== Human WaGa and MKL-1 Merkel cell carcinoma cells with and without T antigen knockdown (1 to 124 of 995) ==

WaGa and MKL-1 are independent Merkel cell carcinoma lines that carry integrated Merkel cell polyomavirus and depend on its small T and truncated large T antigens to proliferate. In each line, an shRNA against a region shared by both T antigen transcripts was used to deplete the viral oncoproteins for 10 days, and untreated cells of the same line served as the comparison.

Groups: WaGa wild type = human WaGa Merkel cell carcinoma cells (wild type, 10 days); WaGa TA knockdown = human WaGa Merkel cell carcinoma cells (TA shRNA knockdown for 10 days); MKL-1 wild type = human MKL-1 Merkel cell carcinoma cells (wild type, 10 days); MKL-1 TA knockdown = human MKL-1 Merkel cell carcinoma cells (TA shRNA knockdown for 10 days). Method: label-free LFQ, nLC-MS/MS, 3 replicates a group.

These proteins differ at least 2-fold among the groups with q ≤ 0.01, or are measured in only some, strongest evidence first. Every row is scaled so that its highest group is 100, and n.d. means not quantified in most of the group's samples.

- Galectin-7 (LGALS7) [P47929] — WaGa wild type = 100, WaGa TA knockdown = 79, MKL-1 wild type = <1, MKL-1 TA knockdown = n.d.
- Advillin (AVIL) [O75366] — WaGa wild type = 100, WaGa TA knockdown = <1, MKL-1 wild type = 3, MKL-1 TA knockdown = 1
- EGF-like repeat and discoidin I-like domain-containing protein 3 (EDIL3) [O43854] — WaGa wild type = 100, WaGa TA knockdown = 42, MKL-1 wild type = 1, MKL-1 TA knockdown = <1
- Condensin complex subunit 1 (NCAPD2) [Q15021] — WaGa wild type = 55, WaGa TA knockdown = 3, MKL-1 wild type = 100, MKL-1 TA knockdown = 78
- Fatty acid synthase (FASN) [P49327] — WaGa wild type = 18, WaGa TA knockdown = 9, MKL-1 wild type = 89, MKL-1 TA knockdown = 100
- Major vault protein (MVP) [Q14764] — WaGa wild type = 11, WaGa TA knockdown = 100, MKL-1 wild type = 4, MKL-1 TA knockdown = 4
- Cytoplasmic aconitate hydratase (ACO1) [P21399] — WaGa wild type = 16, WaGa TA knockdown = 4, MKL-1 wild type = 77, MKL-1 TA knockdown = 100
- Protein O-glucosyltransferase 3 (POGLUT3) [Q7Z4H8] — WaGa wild type = 18, WaGa TA knockdown = 4, MKL-1 wild type = 100, MKL-1 TA knockdown = 58
- Deoxynucleoside triphosphate triphosphohydrolase SAMHD1 (SAMHD1) [Q9Y3Z3] — WaGa wild type = 4, WaGa TA knockdown = 6, MKL-1 wild type = 53, MKL-1 TA knockdown = 100
- Endoplasmic reticulum aminopeptidase 1 (ERAP1) [Q9NZ08] — WaGa wild type = 5, WaGa TA knockdown = 8, MKL-1 wild type = 100, MKL-1 TA knockdown = 92
- Delta(3,5)-Delta(2,4)-dienoyl-CoA isomerase, mitochondrial (ECH1) [Q13011] — WaGa wild type = 88, WaGa TA knockdown = 100, MKL-1 wild type = 19, MKL-1 TA knockdown = 13
- Plectin (PLEC) [Q15149] — WaGa wild type = 31, WaGa TA knockdown = 100, MKL-1 wild type = 12, MKL-1 TA knockdown = 7
- Catalase (CAT) [P04040] — WaGa wild type = 69, WaGa TA knockdown = 100, MKL-1 wild type = 28, MKL-1 TA knockdown = 11
- Keratin, type I cytoskeletal 20 (KRT20) [P35900] — WaGa wild type = 75, WaGa TA knockdown = 100, MKL-1 wild type = 23, MKL-1 TA knockdown = 11
- Dynein axonemal assembly factor 5 (DNAAF5) [Q86Y56] — WaGa wild type = 8, WaGa TA knockdown = 6, MKL-1 wild type = 100, MKL-1 TA knockdown = 92
- Sodium-coupled neutral amino acid symporter 2 (SLC38A2) [Q96QD8] — WaGa wild type = 100, WaGa TA knockdown = 32, MKL-1 wild type = 27, MKL-1 TA knockdown = 7
- Sepiapterin reductase (SPR) [P35270] — WaGa wild type = 10, WaGa TA knockdown = 20, MKL-1 wild type = 89, MKL-1 TA knockdown = 100
- ELAV-like protein 3 (ELAVL3) [Q14576] — WaGa wild type = 100, WaGa TA knockdown = 55, MKL-1 wild type = 9, MKL-1 TA knockdown = 11
- Gelsolin (GSN) [P06396] — WaGa wild type = 58, WaGa TA knockdown = 100, MKL-1 wild type = 16, MKL-1 TA knockdown = 9
- Chromogranin-A (CHGA) [P10645] — WaGa wild type = 44, WaGa TA knockdown = 100, MKL-1 wild type = 8, MKL-1 TA knockdown = 9
- Heat shock protein beta-1 (HSPB1) [P04792] — WaGa wild type = 10, WaGa TA knockdown = 19, MKL-1 wild type = 67, MKL-1 TA knockdown = 100
- Serine hydroxymethyltransferase, cytosolic (SHMT1) [P34896] — WaGa wild type = 42, WaGa TA knockdown = 9, MKL-1 wild type = 100, MKL-1 TA knockdown = 78
- Fructosamine-3-kinase (FN3K) [Q9H479] — WaGa wild type = 9, WaGa TA knockdown = 14, MKL-1 wild type = 67, MKL-1 TA knockdown = 100
- Ferritin heavy chain (FTH1) [P02794] — WaGa wild type = 78, WaGa TA knockdown = 100, MKL-1 wild type = 17, MKL-1 TA knockdown = 12
- Aldehyde dehydrogenase X, mitochondrial (ALDH1B1) [P30837] — WaGa wild type = n.d., WaGa TA knockdown = 6, MKL-1 wild type = 38, MKL-1 TA knockdown = 100
- Protein diaphanous homolog 1 (DIAPH1) [O60610] — WaGa wild type = 37, WaGa TA knockdown = 10, MKL-1 wild type = 92, MKL-1 TA knockdown = 100
- Condensin complex subunit 3 (NCAPG) [Q9BPX3] — WaGa wild type = 48, WaGa TA knockdown = 9, MKL-1 wild type = 100, MKL-1 TA knockdown = 66
- Isochorismatase domain-containing protein 1 (ISOC1) [Q96CN7] — WaGa wild type = 21, WaGa TA knockdown = 14, MKL-1 wild type = 100, MKL-1 TA knockdown = 90
- Cathepsin D (CTSD) [P07339] — WaGa wild type = 61, WaGa TA knockdown = 100, MKL-1 wild type = 15, MKL-1 TA knockdown = 18
- Glutathione peroxidase 2 (GPX2) [P18283] — WaGa wild type = 9, WaGa TA knockdown = 100, MKL-1 wild type = n.d., MKL-1 TA knockdown = n.d.
- NADH-cytochrome b5 reductase 2 (CYB5R2) [Q6BCY4] — WaGa wild type = 100, WaGa TA knockdown = 97, MKL-1 wild type = 14, MKL-1 TA knockdown = 11
- Condensin-2 complex subunit G2 (NCAPG2) [Q86XI2] — WaGa wild type = 69, WaGa TA knockdown = 11, MKL-1 wild type = 100, MKL-1 TA knockdown = 92
- FSD1-like protein (FSD1L) [Q9BXM9] — WaGa wild type = 22, WaGa TA knockdown = 100, MKL-1 wild type = n.d., MKL-1 TA knockdown = 10
- Tubulin beta-2B chain (TUBB2B) [Q9BVA1] — WaGa wild type = 100, WaGa TA knockdown = 69, MKL-1 wild type = 18, MKL-1 TA knockdown = 15
- Phosphoribosyl pyrophosphate synthase-associated protein 1 (PRPSAP1) [Q14558] — WaGa wild type = 29, WaGa TA knockdown = 12, MKL-1 wild type = 100, MKL-1 TA knockdown = 95
- C-Maf-inducing protein (CMIP) [Q8IY22] — WaGa wild type = 100, WaGa TA knockdown = 77, MKL-1 wild type = 13, MKL-1 TA knockdown = 7
- Gamma-interferon-inducible lysosomal thiol reductase (IFI30) [P13284] — WaGa wild type = 52, WaGa TA knockdown = 100, MKL-1 wild type = 3, MKL-1 TA knockdown = 3
- DNA ligase 1 (LIG1) [P18858] — WaGa wild type = 100, WaGa TA knockdown = 15, MKL-1 wild type = 53, MKL-1 TA knockdown = 43
- Calcium-binding and coiled-coil domain-containing protein 2 (CALCOCO2) [Q13137] — WaGa wild type = 14, WaGa TA knockdown = 16, MKL-1 wild type = 100, MKL-1 TA knockdown = 76
- Transmembrane protein 201 (TMEM201) [Q5SNT2] — WaGa wild type = 21, WaGa TA knockdown = 100, MKL-1 wild type = 16, MKL-1 TA knockdown = 22
- Apolipoprotein E (APOE) [P02649] — WaGa wild type = 21, WaGa TA knockdown = 100, MKL-1 wild type = 9, MKL-1 TA knockdown = n.d.
- Arginase-2, mitochondrial (ARG2) [P78540] — WaGa wild type = 100, WaGa TA knockdown = 54, MKL-1 wild type = 24, MKL-1 TA knockdown = 15
- Nuclear receptor-interacting protein 2 (NRIP2) [Q9BQI9] — WaGa wild type = 11, WaGa TA knockdown = 16, MKL-1 wild type = 55, MKL-1 TA knockdown = 100
- 2'-5'-oligoadenylate synthase 3 (OAS3) [Q9Y6K5] — WaGa wild type = 31, WaGa TA knockdown = 15, MKL-1 wild type = 100, MKL-1 TA knockdown = 80
- Deoxyuridine 5'-triphosphate nucleotidohydrolase, mitochondrial (DUT) [P33316] — WaGa wild type = 100, WaGa TA knockdown = 21, MKL-1 wild type = 76, MKL-1 TA knockdown = 55
- dCTP pyrophosphatase 1 (DCTPP1) [Q9H773] — WaGa wild type = 48, WaGa TA knockdown = 18, MKL-1 wild type = 92, MKL-1 TA knockdown = 100
- Deoxyribonuclease-2-alpha (DNASE2) [O00115] — WaGa wild type = 100, WaGa TA knockdown = 85, MKL-1 wild type = 25, MKL-1 TA knockdown = 17
- Oxysterol-binding protein-related protein 1 (OSBPL1A) [Q9BXW6] — WaGa wild type = 9, WaGa TA knockdown = 14, MKL-1 wild type = 78, MKL-1 TA knockdown = 100
- Pterin-4-alpha-carbinolamine dehydratase (PCBD1) [P61457] — WaGa wild type = 19, WaGa TA knockdown = 38, MKL-1 wild type = 75, MKL-1 TA knockdown = 100
- Mitochondrial pyruvate carrier 2 (MPC2) [O95563] — WaGa wild type = 100, WaGa TA knockdown = 76, MKL-1 wild type = 22, MKL-1 TA knockdown = 14
- Multifunctional protein CAD (CAD) [P27708] — WaGa wild type = 51, WaGa TA knockdown = 20, MKL-1 wild type = 86, MKL-1 TA knockdown = 100
- Insulin-like growth factor-binding protein 2 (IGFBP2) [P18065] — WaGa wild type = 55, WaGa TA knockdown = 100, MKL-1 wild type = 21, MKL-1 TA knockdown = 17
- Nucleosome assembly protein 1-like 1 (NAP1L1) [P55209] — WaGa wild type = 43, WaGa TA knockdown = 21, MKL-1 wild type = 100, MKL-1 TA knockdown = 98
- CD44 antigen (CD44) [P16070] — WaGa wild type = 100, WaGa TA knockdown = 79, MKL-1 wild type = 20, MKL-1 TA knockdown = n.d.
- Glutathione S-transferase Mu 2 (GSTM2) [P28161] — WaGa wild type = 19, WaGa TA knockdown = 36, MKL-1 wild type = 72, MKL-1 TA knockdown = 100
- Glutaredoxin-related protein 5, mitochondrial (GLRX5) [Q86SX6] — WaGa wild type = 100, WaGa TA knockdown = 39, MKL-1 wild type = 24, MKL-1 TA knockdown = 17
- Protein S100-A1 (S100A1) [P23297] — WaGa wild type = 99, WaGa TA knockdown = 100, MKL-1 wild type = 72, MKL-1 TA knockdown = 17
- 3-ketoacyl-CoA thiolase, mitochondrial (ACAA2) [P42765] — WaGa wild type = 86, WaGa TA knockdown = 100, MKL-1 wild type = 24, MKL-1 TA knockdown = 22
- Annexin A6 (ANXA6) [P08133] — WaGa wild type = 34, WaGa TA knockdown = 25, MKL-1 wild type = 100, MKL-1 TA knockdown = 88
- ProSAAS (PCSK1N) [Q9UHG2] — WaGa wild type = 83, WaGa TA knockdown = 100, MKL-1 wild type = 18, MKL-1 TA knockdown = 15
- Actin-related protein 2/3 complex subunit 1B (ARPC1B) [O15143] — WaGa wild type = 13, WaGa TA knockdown = 8, MKL-1 wild type = 67, MKL-1 TA knockdown = 100
- Lysosomal acid phosphatase (ACP2) [P11117] — WaGa wild type = 43, WaGa TA knockdown = 100, MKL-1 wild type = 52, MKL-1 TA knockdown = 16
- Phosphatidylinositol 3,4,5-trisphosphate 5-phosphatase 2 (INPPL1) [O15357] — WaGa wild type = 19, WaGa TA knockdown = 41, MKL-1 wild type = 80, MKL-1 TA knockdown = 100
- Structural maintenance of chromosomes protein 2 (SMC2) [O95347] — WaGa wild type = 100, WaGa TA knockdown = 19, MKL-1 wild type = 89, MKL-1 TA knockdown = 85
- Adenylate kinase 4, mitochondrial (AK4) [P27144] — WaGa wild type = 51, WaGa TA knockdown = 100, MKL-1 wild type = 19, MKL-1 TA knockdown = 20
- Serine incorporator 1 (SERINC1) [Q9NRX5] — WaGa wild type = 69, WaGa TA knockdown = 100, MKL-1 wild type = 21, MKL-1 TA knockdown = 10
- Tubulin polymerization-promoting protein family member 3 (TPPP3) [Q9BW30] — WaGa wild type = 17, WaGa TA knockdown = 26, MKL-1 wild type = 50, MKL-1 TA knockdown = 100
- Serine--tRNA ligase, mitochondrial (SARS2) [Q9NP81] — WaGa wild type = 100, WaGa TA knockdown = 80, MKL-1 wild type = 15, MKL-1 TA knockdown = 11
- Prostatic acid phosphatase (ACP3) [P15309] — WaGa wild type = 25, WaGa TA knockdown = 13, MKL-1 wild type = 100, MKL-1 TA knockdown = 64
- Tropomyosin alpha-1 chain (TPM1) [P09493] — WaGa wild type = 77, WaGa TA knockdown = 100, MKL-1 wild type = 23, MKL-1 TA knockdown = 19
- Lactadherin (MFGE8) [Q08431] — WaGa wild type = 100, WaGa TA knockdown = 76, MKL-1 wild type = 24, MKL-1 TA knockdown = 17
- Electron transfer flavoprotein-ubiquinone oxidoreductase, mitochondrial (ETFDH) [Q16134] — WaGa wild type = 75, WaGa TA knockdown = 100, MKL-1 wild type = 23, MKL-1 TA knockdown = 20
- Guanine nucleotide-binding protein subunit beta-like protein 1 (GNB1L) [Q9BYB4] — WaGa wild type = 11, WaGa TA knockdown = 12, MKL-1 wild type = 61, MKL-1 TA knockdown = 100
- 5-hydroxymethyl-dUMP N-hydrolase (DNPH1) [O43598] — WaGa wild type = 20, WaGa TA knockdown = 26, MKL-1 wild type = 100, MKL-1 TA knockdown = 72
- Acireductone dioxygenase (ADI1) [Q9BV57] — WaGa wild type = 57, WaGa TA knockdown = 100, MKL-1 wild type = 14, MKL-1 TA knockdown = 22
- Rho GTPase-activating protein 18 (ARHGAP18) [Q8N392] — WaGa wild type = 23, WaGa TA knockdown = 19, MKL-1 wild type = 92, MKL-1 TA knockdown = 100
- DNA polymerase delta catalytic subunit (POLD1) [P28340] — WaGa wild type = 52, WaGa TA knockdown = 22, MKL-1 wild type = 83, MKL-1 TA knockdown = 100
- Carnitine O-palmitoyltransferase 1, liver isoform (CPT1A) [P50416] — WaGa wild type = 86, WaGa TA knockdown = 100, MKL-1 wild type = 16, MKL-1 TA knockdown = 16
- UAP56-interacting factor (FYTTD1) [Q96QD9] — WaGa wild type = 58, WaGa TA knockdown = 100, MKL-1 wild type = 17, MKL-1 TA knockdown = 20
- Neurofilament light polypeptide (NEFL) [P07196] — WaGa wild type = 30, WaGa TA knockdown = 25, MKL-1 wild type = 86, MKL-1 TA knockdown = 100
- Isochorismatase domain-containing protein 2 (ISOC2) [Q96AB3] — WaGa wild type = 71, WaGa TA knockdown = 100, MKL-1 wild type = 30, MKL-1 TA knockdown = 22
- Ribonucleoside-diphosphate reductase large subunit (RRM1) [P23921] — WaGa wild type = 100, WaGa TA knockdown = 27, MKL-1 wild type = 81, MKL-1 TA knockdown = 68
- Protein canopy homolog 1 (CNPY1) [Q3B7I2] — WaGa wild type = 99, WaGa TA knockdown = 100, MKL-1 wild type = 37, MKL-1 TA knockdown = 19
- Dihydropyrimidinase-related protein 4 (DPYSL4) [O14531] — WaGa wild type = 81, WaGa TA knockdown = 100, MKL-1 wild type = 19, MKL-1 TA knockdown = 22
- Beta-galactosidase-1-like protein 2 (GLB1L2) [Q8IW92] — WaGa wild type = 17, WaGa TA knockdown = 15, MKL-1 wild type = 65, MKL-1 TA knockdown = 100
- Coronin-2A (CORO2A) [Q92828] — WaGa wild type = 20, WaGa TA knockdown = 26, MKL-1 wild type = 100, MKL-1 TA knockdown = 84
- Electrogenic aspartate/glutamate antiporter SLC25A13, mitochondrial (SLC25A13) [Q9UJS0] — WaGa wild type = 22, WaGa TA knockdown = 38, MKL-1 wild type = 78, MKL-1 TA knockdown = 100
- Cytosolic acyl coenzyme A thioester hydrolase (ACOT7) [O00154] — WaGa wild type = 100, WaGa TA knockdown = 77, MKL-1 wild type = 27, MKL-1 TA knockdown = 31
- 5'-3' exonuclease PLD3 (PLD3) [Q8IV08] — WaGa wild type = 67, WaGa TA knockdown = 100, MKL-1 wild type = 26, MKL-1 TA knockdown = 21
- Neuroendocrine convertase 1 (PCSK1) [P29120] — WaGa wild type = 17, WaGa TA knockdown = n.d., MKL-1 wild type = 100, MKL-1 TA knockdown = 73
- Metallophosphoesterase MPPED2 (MPPED2) [Q15777] — WaGa wild type = 55, WaGa TA knockdown = 100, MKL-1 wild type = 22, MKL-1 TA knockdown = 17
- Pyruvate kinase PKM (PKM) [P14618] — WaGa wild type = 36, WaGa TA knockdown = 31, MKL-1 wild type = 94, MKL-1 TA knockdown = 100
- Proliferating cell nuclear antigen (PCNA) [P12004] — WaGa wild type = 100, WaGa TA knockdown = 26, MKL-1 wild type = 94, MKL-1 TA knockdown = 69
- Immunoglobulin superfamily member 8 (IGSF8) [Q969P0] — WaGa wild type = 100, WaGa TA knockdown = 38, MKL-1 wild type = 20, MKL-1 TA knockdown = 15
- Neuroendocrine convertase 2 (PCSK2) [P16519] — WaGa wild type = 82, WaGa TA knockdown = 100, MKL-1 wild type = 15, MKL-1 TA knockdown = 13
- Glutaminase kidney isoform, mitochondrial (GLS) [O94925] — WaGa wild type = 100, WaGa TA knockdown = 14, MKL-1 wild type = 34, MKL-1 TA knockdown = 15
- Delta(14)-sterol reductase TM7SF2 (TM7SF2) [O76062] — WaGa wild type = 28, WaGa TA knockdown = 100, MKL-1 wild type = 21, MKL-1 TA knockdown = 28
- Insulin-like growth factor-binding protein 5 (IGFBP5) [P24593] — WaGa wild type = 25, WaGa TA knockdown = 100, MKL-1 wild type = 15, MKL-1 TA knockdown = 14
- Hexokinase-1 (HK1) [P19367] — WaGa wild type = 58, WaGa TA knockdown = 100, MKL-1 wild type = 32, MKL-1 TA knockdown = 29
- Condensin-2 complex subunit D3 (NCAPD3) [P42695] — WaGa wild type = 59, WaGa TA knockdown = 14, MKL-1 wild type = 100, MKL-1 TA knockdown = 72
- 5'-nucleotidase domain-containing protein 1 (NT5DC1) [Q5TFE4] — WaGa wild type = 71, WaGa TA knockdown = 22, MKL-1 wild type = 100, MKL-1 TA knockdown = 99
- Plakophilin-2 (PKP2) [Q99959] — WaGa wild type = 42, WaGa TA knockdown = 21, MKL-1 wild type = 77, MKL-1 TA knockdown = 100
- DNA primase large subunit (PRIM2) [P49643] — WaGa wild type = 79, WaGa TA knockdown = 18, MKL-1 wild type = 100, MKL-1 TA knockdown = 92
- 3'-5' RNA helicase YTHDC2 (YTHDC2) [Q9H6S0] — WaGa wild type = 17, WaGa TA knockdown = 19, MKL-1 wild type = 59, MKL-1 TA knockdown = 100
- Phospholipid hydroperoxide glutathione peroxidase GPX4 (GPX4) [P36969] — WaGa wild type = 50, WaGa TA knockdown = 100, MKL-1 wild type = 18, MKL-1 TA knockdown = n.d.
- Peptidyl-prolyl cis-trans isomerase D (PPID) [Q08752] — WaGa wild type = 14, WaGa TA knockdown = 35, MKL-1 wild type = 100, MKL-1 TA knockdown = 72
- Protein disulfide-isomerase (P4HB) [P07237] — WaGa wild type = 55, WaGa TA knockdown = 29, MKL-1 wild type = 100, MKL-1 TA knockdown = 74
- Ribonuclease T2 (RNASET2) [O00584] — WaGa wild type = 64, WaGa TA knockdown = 100, MKL-1 wild type = 22, MKL-1 TA knockdown = 17
- Endophilin-B1 (SH3GLB1) [Q9Y371] — WaGa wild type = 23, WaGa TA knockdown = 21, MKL-1 wild type = 90, MKL-1 TA knockdown = 100
- Methylmalonyl-CoA mutase, mitochondrial (MMUT) [P22033] — WaGa wild type = 100, WaGa TA knockdown = 29, MKL-1 wild type = 39, MKL-1 TA knockdown = 18
- Importin-8 (IPO8) [O15397] — WaGa wild type = 31, WaGa TA knockdown = 21, MKL-1 wild type = 100, MKL-1 TA knockdown = 85
- Septin-9 (SEPTIN9) [Q9UHD8] — WaGa wild type = 43, WaGa TA knockdown = 16, MKL-1 wild type = 98, MKL-1 TA knockdown = 100
- Importin-5 (IPO5) [O00410] — WaGa wild type = 48, WaGa TA knockdown = 28, MKL-1 wild type = 98, MKL-1 TA knockdown = 100
- Cyclin-dependent kinase 1 (CDK1) [P06493] — WaGa wild type = 100, WaGa TA knockdown = 14, MKL-1 wild type = 86, MKL-1 TA knockdown = 50
- Chromobox protein homolog 2 (CBX2) [Q14781] — WaGa wild type = 19, WaGa TA knockdown = 12, MKL-1 wild type = 44, MKL-1 TA knockdown = 100
- Inositol 1,4,5-trisphosphate-gated calcium channel ITPR3 (ITPR3) [Q14573] — WaGa wild type = 48, WaGa TA knockdown = 15, MKL-1 wild type = 100, MKL-1 TA knockdown = 49
- Ganglioside-induced differentiation-associated protein 1 (GDAP1) [Q8TB36] — WaGa wild type = 60, WaGa TA knockdown = 100, MKL-1 wild type = 22, MKL-1 TA knockdown = 20
- Phosphopantothenate--cysteine ligase (PPCS) [Q9HAB8] — WaGa wild type = 24, WaGa TA knockdown = 20, MKL-1 wild type = 100, MKL-1 TA knockdown = 71
- SPRY domain-containing protein 4 (SPRYD4) [Q8WW59] — WaGa wild type = 62, WaGa TA knockdown = 100, MKL-1 wild type = 26, MKL-1 TA knockdown = 16
- Fascin (FSCN1) [Q16658] — WaGa wild type = 65, WaGa TA knockdown = 30, MKL-1 wild type = 100, MKL-1 TA knockdown = 86
- Tight junction protein 2 (TJP2) [Q9UDY2] — WaGa wild type = 67, WaGa TA knockdown = 24, MKL-1 wild type = 100, MKL-1 TA knockdown = 86
- Superoxide dismutase [Mn], mitochondrial (SOD2) [P04179] — WaGa wild type = 56, WaGa TA knockdown = 100, MKL-1 wild type = 16, MKL-1 TA knockdown = 13
- WD repeat and HMG-box DNA-binding protein 1 (WDHD1) [O75717] — WaGa wild type = 100, WaGa TA knockdown = 24, MKL-1 wild type = 84, MKL-1 TA knockdown = 67
- HLA class I histocompatibility antigen, C alpha chain (HLA-C) [P10321] — WaGa wild type = 32, WaGa TA knockdown = 100, MKL-1 wild type = 9, MKL-1 TA knockdown = n.d.

Many of the largest differences separate the two cell lines rather than knockdown from control. Galectin-7, EDIL3 and advillin are high mainly in WaGa, whereas fatty acid synthase, SAMHD1 and ERAP1 are higher in MKL-1. Within WaGa, T antigen knockdown strongly lowers advillin and the condensin subunits NCAPD2 and NCAPG and raises major vault protein, but the loss of condensin subunits is much milder in MKL-1.